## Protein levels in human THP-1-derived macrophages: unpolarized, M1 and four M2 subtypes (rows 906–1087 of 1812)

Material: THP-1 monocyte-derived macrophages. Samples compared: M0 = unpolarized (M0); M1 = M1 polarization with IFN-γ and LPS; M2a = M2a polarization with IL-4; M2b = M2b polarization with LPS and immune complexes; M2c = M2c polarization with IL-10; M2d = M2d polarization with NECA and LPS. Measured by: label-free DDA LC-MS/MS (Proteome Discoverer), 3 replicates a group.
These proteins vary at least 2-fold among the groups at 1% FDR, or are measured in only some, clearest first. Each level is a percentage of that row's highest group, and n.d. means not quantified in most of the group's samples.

KANK2 (KN motif and ankyrin repeat domain-containing protein 2): M0 = 34, M1 = 15, M2a = 44, M2b = 19, M2c = 100, M2d = 67; ASF1A (Histone chaperone ASF1A): M0 = 100, M1 = n.d., M2a = 48, M2b = 13, M2c = 33, M2d = 22; PSAT1 (Phosphoserine aminotransferase): M0 = 60, M1 = 100, M2a = 49, M2b = 41, M2c = 52, M2d = 52; UCKL1 (Uridine-cytidine kinase-like 1): M0 = 18, M1 = n.d., M2a = 41, M2b = 62, M2c = 87, M2d = 100; ATP9A (Probable phospholipid-transporting ATPase IIA): M0 = 21, M1 = n.d., M2a = 100, M2b = n.d., M2c = 13, M2d = n.d.; ABRACL (Costars family protein ABRACL): M0 = 47, M1 = 70, M2a = 88, M2b = 61, M2c = 100, M2d = 62; CEMIP (Cell migration-inducing and hyaluronan-binding protein): M0 = 35, M1 = 30, M2a = 35, M2b = 28, M2c = 63, M2d = 100; PUS1 (Pseudouridylate synthase 1 homolog): M0 = 44, M1 = 100, M2a = 46, M2b = 50, M2c = 33, M2d = 57; ENAH (Protein enabled homolog): M0 = 8, M1 = 33, M2a = 100, M2b = 48, M2c = 90, M2d = 70; HAT1 (Histone acetyltransferase type B catalytic subunit): M0 = 100, M1 = 41, M2a = 45, M2b = 31, M2c = 40, M2d = 31; LPCAT2 (Lysophosphatidylcholine acyltransferase 2): M0 = 100, M1 = 82, M2a = 49, M2b = 41, M2c = 42, M2d = 40; IFI30 (Gamma-interferon-inducible lysosomal thiol reductase): M0 = 27, M1 = 38, M2a = 68, M2b = 91, M2c = 69, M2d = 100; PSTPIP2 (Proline-serine-threonine phosphatase-interacting protein 2): M0 = 65, M1 = 100, M2a = 27, M2b = 37, M2c = 31, M2d = 43; ARHGEF18 (Rho guanine nucleotide exchange factor 18): M0 = 100, M1 = 46, M2a = 54, M2b = 15, M2c = 25, M2d = 9; FHOD1 (FH1/FH2 domain-containing protein 1): M0 = 49, M1 = 36, M2a = 44, M2b = 80, M2c = 100, M2d = 87; LRBA (Lipopolysaccharide-responsive and beige-like anchor protein): M0 = 14, M1 = 16, M2a = 85, M2b = 69, M2c = 100, M2d = 51; CDC123 (Translation initiation factor eIF2 assembly protein): M0 = 68, M1 = 22, M2a = 100, M2b = 63, M2c = 50, M2d = 78; ATP6V1A (V-type proton ATPase catalytic subunit A): M0 = 49, M1 = 100, M2a = 77, M2b = 92, M2c = 71, M2d = 75; PPP6R2 (Serine/threonine-protein phosphatase 6 regulatory subunit 2): M0 = 27, M1 = 78, M2a = 62, M2b = 100, M2c = 50, M2d = 79; MRPS5 (Small ribosomal subunit protein uS5m): M0 = 100, M1 = 68, M2a = 11, M2b = 49, M2c = 62, M2d = 42; ARAP3 (Arf-GAP with Rho-GAP domain, ANK repeat and PH domain-containing protein 3): M0 = 22, M1 = n.d., M2a = 100, M2b = 58, M2c = 80, M2d = 22; SHPK (Sedoheptulokinase): M0 = n.d., M1 = 22, M2a = 93, M2b = 45, M2c = 50, M2d = 100; STK10 (Serine/threonine-protein kinase 10): M0 = 44, M1 = 93, M2a = 71, M2b = 100, M2c = 85, M2d = 99; ABCB10 (ATP-binding cassette sub-family B member 10, mitochondrial): M0 = 37, M1 = 19, M2a = n.d., M2b = 29, M2c = 32, M2d = 100; GSDMD (Gasdermin-D): M0 = 100, M1 = 95, M2a = 39, M2b = 25, M2c = 39, M2d = 30; RTF2 (Replication termination factor 2): M0 = 63, M1 = 27, M2a = 100, M2b = 91, M2c = 98, M2d = 70; AHCTF1 (Protein ELYS): M0 = 78, M1 = 74, M2a = 20, M2b = 60, M2c = 34, M2d = 100; FRMD4A (FERM domain-containing protein 4A): M0 = 23, M1 = 41, M2a = 97, M2b = 100, M2c = 52, M2d = 72; C2CD2L (Phospholipid transfer protein C2CD2L): M0 = 30, M1 = 19, M2a = 74, M2b = 100, M2c = 70, M2d = 46.
TFCP2 (Alpha-globin transcription factor CP2): M0 = 100, M1 = 26, M2a = 41, M2b = 95, M2c = 25, M2d = 30; ZMYM4 (Zinc finger MYM-type protein 4): M0 = 100, M1 = 19, M2a = n.d., M2b = n.d., M2c = 13, M2d = n.d.; ADNP (Activity-dependent neuroprotector homeobox protein): M0 = 75, M1 = 35, M2a = 43, M2b = 30, M2c = 52, M2d = 100; UBAP1 (Ubiquitin-associated protein 1): M0 = 18, M1 = 52, M2a = 35, M2b = 91, M2c = 15, M2d = 100; RNASEH2B (Ribonuclease H2 subunit B): M0 = 100, M1 = 38, M2a = 22, M2b = 18, M2c = 24, M2d = 26; GON7 (EKC/KEOPS complex subunit GON7): M0 = 44, M1 = 100, M2a = 86, M2b = 91, M2c = 63, M2d = 99; USP48 (Ubiquitin carboxyl-terminal hydrolase 48): M0 = 20, M1 = 90, M2a = 52, M2b = 77, M2c = 100, M2d = 93; CTSA (Lysosomal protective protein): M0 = 88, M1 = 35, M2a = 56, M2b = 99, M2c = 100, M2d = 64; CTBP2 (C-terminal-binding protein 2): M0 = 100, M1 = 29, M2a = 38, M2b = 22, M2c = 25, M2d = 33; CCPG1 (Cell cycle progression protein 1): M0 = 100, M1 = 25, M2a = 14, M2b = 16, M2c = 17, M2d = n.d.; UQCC1 (Ubiquinol-cytochrome c reductase complex assembly factor 1): M0 = 100, M1 = 37, M2a = 48, M2b = 29, M2c = 62, M2d = 48; MACF1 (Microtubule-actin cross-linking factor 1, isoforms 1/2/3/4/5): M0 = 41, M1 = 81, M2a = 85, M2b = 75, M2c = 100, M2d = 61; RPA3 (Replication protein A 14 kDa subunit): M0 = 100, M1 = 58, M2a = 68, M2b = 35, M2c = 68, M2d = 17; FKBP2 (Peptidyl-prolyl cis-trans isomerase FKBP2): M0 = 37, M1 = 82, M2a = 100, M2b = 96, M2c = 89, M2d = 84; PIP4K2C (Phosphatidylinositol 5-phosphate 4-kinase type-2 gamma): M0 = 32, M1 = 100, M2a = 81, M2b = 88, M2c = 74, M2d = 94; GIGYF2 (GRB10-interacting GYF protein 2): M0 = 100, M1 = 31, M2a = 71, M2b = 66, M2c = 51, M2d = 49; POLR2G (DNA-directed RNA polymerase II subunit RPB7): M0 = 100, M1 = 21, M2a = 55, M2b = 29, M2c = 65, M2d = 50; COQ7 (NADPH-dependent 3-demethoxyubiquinone 3-hydroxylase, mitochondrial): M0 = 100, M1 = 14, M2a = n.d., M2b = n.d., M2c = n.d., M2d = n.d.; TANK (TRAF family member-associated NF-kappa-B activator): M0 = 58, M1 = 100, M2a = 16, M2b = 70, M2c = 18, M2d = 38; RRM1 (Ribonucleoside-diphosphate reductase large subunit): M0 = 76, M1 = 12, M2a = 73, M2b = 16, M2c = 100, M2d = 28; MOB3A (MOB kinase activator 3A): M0 = 26, M1 = 41, M2a = 18, M2b = 100, M2c = 58, M2d = 96; PHLDB1 (Pleckstrin homology-like domain family B member 1): M0 = 100, M1 = n.d., M2a = 27, M2b = 25, M2c = 25, M2d = 21; S100A13 (Protein S100-A13): M0 = 100, M1 = 12, M2a = 51, M2b = 56, M2c = 20, M2d = 37; CUL4A (Cullin-4A): M0 = 100, M1 = 58, M2a = 52, M2b = 55, M2c = 64, M2d = 45; DNAJC9 (DnaJ homolog subfamily C member 9): M0 = 100, M1 = 16, M2a = 24, M2b = 26, M2c = 44, M2d = 24; CCDC50 (Coiled-coil domain-containing protein 50): M0 = 64, M1 = 100, M2a = 19, M2b = 42, M2c = 43, M2d = 33; ZFYVE1 (Zinc finger FYVE domain-containing protein 1): M0 = 19, M1 = 53, M2a = 54, M2b = 100, M2c = 86, M2d = 99; ARHGDIA (Rho GDP-dissociation inhibitor 1): M0 = 49, M1 = 100, M2a = 79, M2b = 89, M2c = 91, M2d = 98; NUDT19 (Acyl-coenzyme A diphosphatase NUDT19): M0 = 95, M1 = 85, M2a = 84, M2b = 20, M2c = 88, M2d = 100.
TDRD7 (Tudor domain-containing protein 7): M0 = 100, M1 = 98, M2a = 49, M2b = 37, M2c = 29, M2d = 45; H6PD (GDH/6PGL endoplasmic bifunctional protein): M0 = 77, M1 = 85, M2a = 100, M2b = 37, M2c = 77, M2d = 40; NPM3 (Nucleoplasmin-3): M0 = 54, M1 = 19, M2a = 60, M2b = 45, M2c = 56, M2d = 100; CRELD1 (Protein disulfide isomerase CRELD1): M0 = 100, M1 = 14, M2a = 46, M2b = 47, M2c = 53, M2d = 74; YTHDF2 (YTH domain-containing family protein 2): M0 = 97, M1 = 26, M2a = 100, M2b = 85, M2c = 83, M2d = 50; GNAI3 (Guanine nucleotide-binding protein G(i) subunit alpha-3): M0 = 42, M1 = 91, M2a = 54, M2b = 84, M2c = 60, M2d = 100; NAPA (Alpha-soluble NSF attachment protein): M0 = 45, M1 = 100, M2a = 53, M2b = 42, M2c = 40, M2d = 36; LPCAT3 (Lysophospholipid acyltransferase 5): M0 = 100, M1 = 80, M2a = 24, M2b = 27, M2c = 47, M2d = 40; MYH11 (Myosin-11): M0 = 100, M1 = 45, M2a = 48, M2b = 11, M2c = 11, M2d = 16; ROCK1 (Rho-associated protein kinase 1): M0 = 28, M1 = 38, M2a = 39, M2b = 76, M2c = 55, M2d = 100; ERMP1 (Endoplasmic reticulum metallopeptidase 1): M0 = 73, M1 = 46, M2a = 84, M2b = 47, M2c = 100, M2d = 38; CHKB (Choline/ethanolamine kinase): M0 = 100, M1 = 34, M2a = 22, M2b = 58, M2c = 52, M2d = 67; RAB44 (Ras-related protein Rab-44): M0 = 100, M1 = 23, M2a = 14, M2b = 11, M2c = 46, M2d = 17; THOC7 (THO complex subunit 7): M0 = 58, M1 = 100, M2a = 99, M2b = 100, M2c = 40, M2d = 40; ITM2B (Integral membrane protein 2B): M0 = 100, M1 = n.d., M2a = n.d., M2b = n.d., M2c = 24, M2d = n.d.; STK38L (Serine/threonine-protein kinase 38-like): M0 = 16, M1 = 39, M2a = 22, M2b = 55, M2c = 26, M2d = 100; ALYREF (THO complex subunit 4): M0 = 100, M1 = 56, M2a = 52, M2b = 47, M2c = 51, M2d = 47; BSDC1 (BSD domain-containing protein 1): M0 = 16, M1 = 36, M2a = 97, M2b = 69, M2c = 100, M2d = 87; SMARCA5 (SWI/SNF-related matrix-associated actin-dependent regulator of chromatin subfamily A member 5): M0 = 69, M1 = 55, M2a = 100, M2b = 54, M2c = 47, M2d = 54; CSK (Tyrosine-protein kinase CSK): M0 = 47, M1 = 74, M2a = 69, M2b = 98, M2c = 100, M2d = 83; RPS6KA3 (Ribosomal protein S6 kinase alpha-3): M0 = 33, M1 = 29, M2a = 84, M2b = 98, M2c = 100, M2d = 89; TRIR (Telomerase RNA component interacting RNase): M0 = 100, M1 = 24, M2a = 40, M2b = 56, M2c = 46, M2d = 87; ALAD (Delta-aminolevulinic acid dehydratase): M0 = 43, M1 = 100, M2a = 78, M2b = 62, M2c = 83, M2d = 84; NINJ1 (Ninjurin-1): M0 = n.d., M1 = 51, M2a = 11, M2b = 100, M2c = n.d., M2d = 17; PITPNA (Phosphatidylinositol transfer protein alpha isoform): M0 = 22, M1 = 26, M2a = 12, M2b = 100, M2c = 57, M2d = 35; YIF1A (Protein YIF1A): M0 = 13, M1 = 63, M2a = 34, M2b = 97, M2c = 100, M2d = 73; DENND3 (DENN domain-containing protein 3): M0 = 59, M1 = 41, M2a = 29, M2b = 82, M2c = 67, M2d = 100; PSMB9 (Proteasome subunit beta type-9): M0 = 40, M1 = 100, M2a = 44, M2b = 54, M2c = 38, M2d = 52; ITGA5 (Integrin alpha-5): M0 = 51, M1 = 45, M2a = 79, M2b = 100, M2c = 71, M2d = 73.
PTGR1 (Prostaglandin reductase 1): M0 = 35, M1 = 79, M2a = 65, M2b = 59, M2c = 67, M2d = 100; SPTBN1 (Spectrin beta chain, non-erythrocytic 1): M0 = 100, M1 = 47, M2a = 38, M2b = 26, M2c = 49, M2d = 24; GOLGA3 (Golgin subfamily A member 3): M0 = 100, M1 = 25, M2a = 72, M2b = 51, M2c = 50, M2d = 30; DOCK5 (Dedicator of cytokinesis protein 5): M0 = 41, M1 = 36, M2a = 82, M2b = 100, M2c = 56, M2d = 88; ALDH18A1 (Delta-1-pyrroline-5-carboxylate synthase): M0 = 100, M1 = 35, M2a = 42, M2b = 35, M2c = 38, M2d = 36; NUDT9 (ADP-ribose pyrophosphatase, mitochondrial): M0 = 67, M1 = 22, M2a = 39, M2b = 56, M2c = 100, M2d = 91; CENPV (Centromere protein V): M0 = 100, M1 = 68, M2a = 75, M2b = 24, M2c = 44, M2d = 29; TMT1B (Thiol S-methyltransferase TMT1B): M0 = 74, M1 = 86, M2a = 100, M2b = 48, M2c = 81, M2d = 54; LRRFIP1 (Leucine-rich repeat flightless-interacting protein 1): M0 = 100, M1 = 72, M2a = 91, M2b = 48, M2c = 81, M2d = 44; MIOS (GATOR2 complex protein MIOS): M0 = 11, M1 = 46, M2a = 53, M2b = 39, M2c = 62, M2d = 100; MRPL16 (Large ribosomal subunit protein uL16m): M0 = 97, M1 = 23, M2a = 68, M2b = 34, M2c = 72, M2d = 100; SAMD9L (Sterile alpha motif domain-containing protein 9-like): M0 = 21, M1 = 100, M2a = 18, M2b = 20, M2c = 23, M2d = 13; DDX24 (ATP-dependent RNA helicase DDX24): M0 = 100, M1 = 44, M2a = 50, M2b = 34, M2c = 25, M2d = 31; PYCARD (Apoptosis-associated speck-like protein containing a CARD): M0 = 100, M1 = 73, M2a = 75, M2b = 44, M2c = 68, M2d = 60; CCL3 (C-C motif chemokine 3): M0 = 24, M1 = 19, M2a = n.d., M2b = 100, M2c = n.d., M2d = 19; TLN2 (Talin-2): M0 = 31, M1 = 60, M2a = 71, M2b = 100, M2c = 50, M2d = 93; GIPC3 (PDZ domain-containing protein GIPC3): M0 = 23, M1 = 43, M2a = 91, M2b = 47, M2c = 100, M2d = 70; GATM (Glycine amidinotransferase, mitochondrial): M0 = 32, M1 = 69, M2a = 100, M2b = 54, M2c = 74, M2d = 65; PIP4P1 (Type 1 phosphatidylinositol 4,5-bisphosphate 4-phosphatase): M0 = 100, M1 = 46, M2a = 24, M2b = 76, M2c = 51, M2d = 51; DDX60L (Probable ATP-dependent RNA helicase DDX60-like): M0 = 100, M1 = 54, M2a = 29, M2b = 18, M2c = 36, M2d = 40; ARHGAP18 (Rho GTPase-activating protein 18): M0 = 53, M1 = 20, M2a = 78, M2b = 79, M2c = 100, M2d = 74; WIPF1 (WAS/WASL-interacting protein family member 1): M0 = 76, M1 = 100, M2a = 79, M2b = 50, M2c = 79, M2d = 37; FCER1G (High affinity immunoglobulin epsilon receptor subunit gamma): M0 = 62, M1 = 90, M2a = 45, M2b = 98, M2c = 100, M2d = 82; SLC35E1 (Solute carrier family 35 member E1): M0 = 25, M1 = 35, M2a = 95, M2b = 54, M2c = 100, M2d = 94; RICTOR (Rapamycin-insensitive companion of mTOR): M0 = 16, M1 = 100, M2a = 52, M2b = 46, M2c = 60, M2d = 81; MRPS17 (Small ribosomal subunit protein uS17m): M0 = 100, M1 = 18, M2a = 36, M2b = 78, M2c = 22, M2d = 26; NDUFB1 (NADH dehydrogenase [ubiquinone] 1 beta subcomplex subunit 1): M0 = 100, M1 = 47, M2a = 65, M2b = 64, M2c = 14, M2d = 24; FUBP1 (Far upstream element-binding protein 1): M0 = 100, M1 = 74, M2a = 42, M2b = 54, M2c = 60, M2d = 63; LARP7 (La-related protein 7): M0 = 38, M1 = 74, M2a = 51, M2b = 62, M2c = 51, M2d = 100.
SCAF8 (SR-related and CTD-associated factor 8): M0 = 42, M1 = 100, M2a = 37, M2b = 29, M2c = 40, M2d = 30; CLK3 (Dual specificity protein kinase CLK3): M0 = n.d., M1 = n.d., M2a = n.d., M2b = 15, M2c = n.d., M2d = 100; TEX264 (Testis-expressed protein 264): M0 = 79, M1 = 31, M2a = 83, M2b = 34, M2c = 100, M2d = 45; MRPS35 (Small ribosomal subunit protein mS35): M0 = 100, M1 = 18, M2a = 56, M2b = 58, M2c = 66, M2d = 85; OGFR (Opioid growth factor receptor): M0 = 70, M1 = 100, M2a = 49, M2b = 44, M2c = 42, M2d = 39; TRIM21 (E3 ubiquitin-protein ligase TRIM21): M0 = 56, M1 = 100, M2a = 33, M2b = 43, M2c = 51, M2d = 51; RRAGC (Ras-related GTP-binding protein C): M0 = 25, M1 = 100, M2a = 37, M2b = 36, M2c = 62, M2d = 41; ARL6IP4 (ADP-ribosylation factor-like protein 6-interacting protein 4): M0 = 40, M1 = 100, M2a = 77, M2b = 82, M2c = 85, M2d = 96; ALG8 (Dolichyl pyrophosphate Glc1Man9GlcNAc2 alpha-1,3-glucosyltransferase): M0 = 66, M1 = 29, M2a = 35, M2b = 22, M2c = 100, M2d = 48; FNBP1 (Formin-binding protein 1): M0 = 44, M1 = 54, M2a = 26, M2b = 65, M2c = 78, M2d = 100; HADH (Hydroxyacyl-coenzyme A dehydrogenase, mitochondrial): M0 = 44, M1 = 76, M2a = 71, M2b = 100, M2c = 77, M2d = 91; TECR (Very-long-chain enoyl-CoA reductase): M0 = 100, M1 = 46, M2a = 52, M2b = 40, M2c = 55, M2d = 47; ITGA2 (Integrin alpha-2): M0 = 19, M1 = 19, M2a = 46, M2b = 100, M2c = 61, M2d = 12; RAB11FIP5 (Rab11 family-interacting protein 5): M0 = 17, M1 = 51, M2a = 36, M2b = 78, M2c = 83, M2d = 100; GSTM1 (Glutathione S-transferase Mu 1): M0 = 100, M1 = 43, M2a = 48, M2b = 45, M2c = 60, M2d = 48; GIT1 (ARF GTPase-activating protein GIT1): M0 = 54, M1 = 26, M2a = 100, M2b = 34, M2c = 52, M2d = 55; LYSMD2 (LysM and putative peptidoglycan-binding domain-containing protein 2): M0 = 35, M1 = 100, M2a = n.d., M2b = n.d., M2c = 22, M2d = 26; IRS2 (Insulin receptor substrate 2): M0 = 100, M1 = 84, M2a = 42, M2b = 50, M2c = 38, M2d = 85; CST3 (Cystatin-C): M0 = 33, M1 = 19, M2a = 100, M2b = 33, M2c = 76, M2d = 28; PEDS1 (Plasmanylethanolamine desaturase 1): M0 = 27, M1 = 42, M2a = 58, M2b = 100, M2c = 56, M2d = 81; RAPGEF1 (Rap guanine nucleotide exchange factor 1): M0 = 97, M1 = 21, M2a = 95, M2b = 74, M2c = 74, M2d = 100; NOP14 (Nucleolar protein 14): M0 = 100, M1 = 12, M2a = n.d., M2b = n.d., M2c = 88, M2d = 45; ACOT7 (Cytosolic acyl coenzyme A thioester hydrolase): M0 = 100, M1 = 62, M2a = 70, M2b = 35, M2c = 55, M2d = 62; PSD3 (PH and SEC7 domain-containing protein 3): M0 = 34, M1 = 25, M2a = 32, M2b = 88, M2c = 79, M2d = 100; SERPINB1 (Leukocyte elastase inhibitor): M0 = 43, M1 = 100, M2a = 54, M2b = 49, M2c = 37, M2d = 58; L3MBTL3 (Lethal(3)malignant brain tumor-like protein 3): M0 = 12, M1 = 15, M2a = n.d., M2b = 21, M2c = n.d., M2d = 100; TRMT2A (tRNA (uracil-5-)-methyltransferase homolog A): M0 = 100, M1 = 25, M2a = 74, M2b = 30, M2c = 42, M2d = 67; GPN1 (GPN-loop GTPase 1): M0 = 75, M1 = 20, M2a = 72, M2b = 92, M2c = 97, M2d = 100; COL9A2 (Collagen alpha-2(IX) chain): M0 = 100, M1 = 69, M2a = 38, M2b = 19, M2c = 18, M2d = 30.
GMPS (GMP synthase [glutamine-hydrolyzing]): M0 = 100, M1 = 45, M2a = 68, M2b = 47, M2c = 39, M2d = 37; ATP6V1B2 (V-type proton ATPase subunit B, brain isoform): M0 = 49, M1 = 100, M2a = 70, M2b = 80, M2c = 69, M2d = 79; PDCD4 (Programmed cell death protein 4): M0 = 30, M1 = 92, M2a = 100, M2b = 78, M2c = 27, M2d = 17; TMPO (Lamina-associated polypeptide 2, isoform alpha): M0 = 100, M1 = 65, M2a = 46, M2b = 48, M2c = 53, M2d = 65; SELENOS (Selenoprotein S): M0 = 25, M1 = 32, M2a = n.d., M2b = 87, M2c = 37, M2d = 100; GCDH (Glutaryl-CoA dehydrogenase, mitochondrial): M0 = 21, M1 = 16, M2a = 16, M2b = 19, M2c = 41, M2d = 100; FAF1 (FAS-associated factor 1): M0 = 100, M1 = 58, M2a = 66, M2b = 34, M2c = 55, M2d = 54; SYNJ2BP (Synaptojanin-2-binding protein): M0 = 17, M1 = 60, M2a = 69, M2b = 100, M2c = 72, M2d = 67; BCAP31 (B-cell receptor-associated protein 31): M0 = 47, M1 = 69, M2a = 76, M2b = 70, M2c = 100, M2d = 76; ZNF330 (Zinc finger protein 330): M0 = 100, M1 = 37, M2a = 29, M2b = 59, M2c = 18, M2d = 60; HSD17B11 (Estradiol 17-beta-dehydrogenase 11): M0 = 47, M1 = 93, M2a = 52, M2b = 69, M2c = 100, M2d = 95; MORF4L2 (Mortality factor 4-like protein 2): M0 = 18, M1 = n.d., M2a = n.d., M2b = n.d., M2c = 100, M2d = 88; AGO1 (Protein argonaute-1): M0 = 100, M1 = 12, M2a = 25, M2b = 24, M2c = 39, M2d = 14; RTN4 (Reticulon-4): M0 = 49, M1 = 91, M2a = 78, M2b = 78, M2c = 100, M2d = 68; EPDR1 (Mammalian ependymin-related protein 1): M0 = 20, M1 = 64, M2a = 74, M2b = 71, M2c = 64, M2d = 100; DNAJC19 (Mitochondrial import inner membrane translocase subunit TIM14): M0 = 33, M1 = n.d., M2a = 20, M2b = 100, M2c = 29, M2d = 36; PPIG (Peptidyl-prolyl cis-trans isomerase G): M0 = 49, M1 = 100, M2a = 52, M2b = 58, M2c = 37, M2d = 53; RFC5 (Replication factor C subunit 5): M0 = 100, M1 = 18, M2a = 41, M2b = 17, M2c = 38, M2d = 26; CSNK1D (Casein kinase I isoform delta): M0 = 77, M1 = 21, M2a = 66, M2b = 100, M2c = 98, M2d = 100; BMI1 (Polycomb complex protein BMI-1): M0 = 100, M1 = 33, M2a = 37, M2b = 14, M2c = 22, M2d = 28; GNA13 (Guanine nucleotide-binding protein subunit alpha-13): M0 = 62, M1 = 100, M2a = 57, M2b = 40, M2c = 53, M2d = 47; TRIM25 (E3 ubiquitin/ISG15 ligase TRIM25): M0 = 50, M1 = 100, M2a = 42, M2b = 36, M2c = 42, M2d = 39; CTPS2 (CTP synthase 2): M0 = 62, M1 = 49, M2a = 19, M2b = 40, M2c = 96, M2d = 100; TXNIP (Thioredoxin-interacting protein): M0 = n.d., M1 = 100, M2a = 45, M2b = 48, M2c = 71, M2d = 26; CAMK2D (Calcium/calmodulin-dependent protein kinase type II subunit delta): M0 = 55, M1 = 93, M2a = 100, M2b = 51, M2c = 78, M2d = 46; STAG2 (Cohesin subunit SA-2): M0 = 41, M1 = 40, M2a = 73, M2b = 100, M2c = 80, M2d = 92; ARHGAP9 (Rho GTPase-activating protein 9): M0 = 34, M1 = 24, M2a = 40, M2b = 25, M2c = 100, M2d = 77; SLC17A5 (Sialin): M0 = 100, M1 = 57, M2a = 43, M2b = 34, M2c = 76, M2d = 42; PPP2R2A (Serine/threonine-protein phosphatase 2A 55 kDa regulatory subunit B alpha isoform): M0 = 49, M1 = 95, M2a = 77, M2b = 100, M2c = 80, M2d = 89.
DSTN (Destrin): M0 = 46, M1 = 58, M2a = 100, M2b = 78, M2c = 84, M2d = 53; ACTBL2 (Beta-actin-like protein 2): M0 = 38, M1 = 63, M2a = 47, M2b = 51, M2c = 100, M2d = 39; ARIH1 (E3 ubiquitin-protein ligase ARIH1): M0 = 32, M1 = 70, M2a = 56, M2b = 100, M2c = 63, M2d = 64; NDUFS1 (NADH-ubiquinone oxidoreductase 75 kDa subunit, mitochondrial): M0 = 100, M1 = 40, M2a = 49, M2b = 46, M2c = 55, M2d = 63; COX5B (Cytochrome c oxidase subunit 5B, mitochondrial): M0 = 100, M1 = 49, M2a = 69, M2b = 47, M2c = 69, M2d = 53; UTP3 (Something about silencing protein 10): M0 = 100, M1 = n.d., M2a = 29, M2b = 21, M2c = n.d., M2d = n.d.; MAP2K3 (Dual specificity mitogen-activated protein kinase kinase 3): M0 = 36, M1 = 97, M2a = 72, M2b = 66, M2c = 55, M2d = 100; PFKFB3 (6-phosphofructo-2-kinase/fructose-2,6-bisphosphatase 3): M0 = 80, M1 = 75, M2a = 26, M2b = 100, M2c = 36, M2d = 89.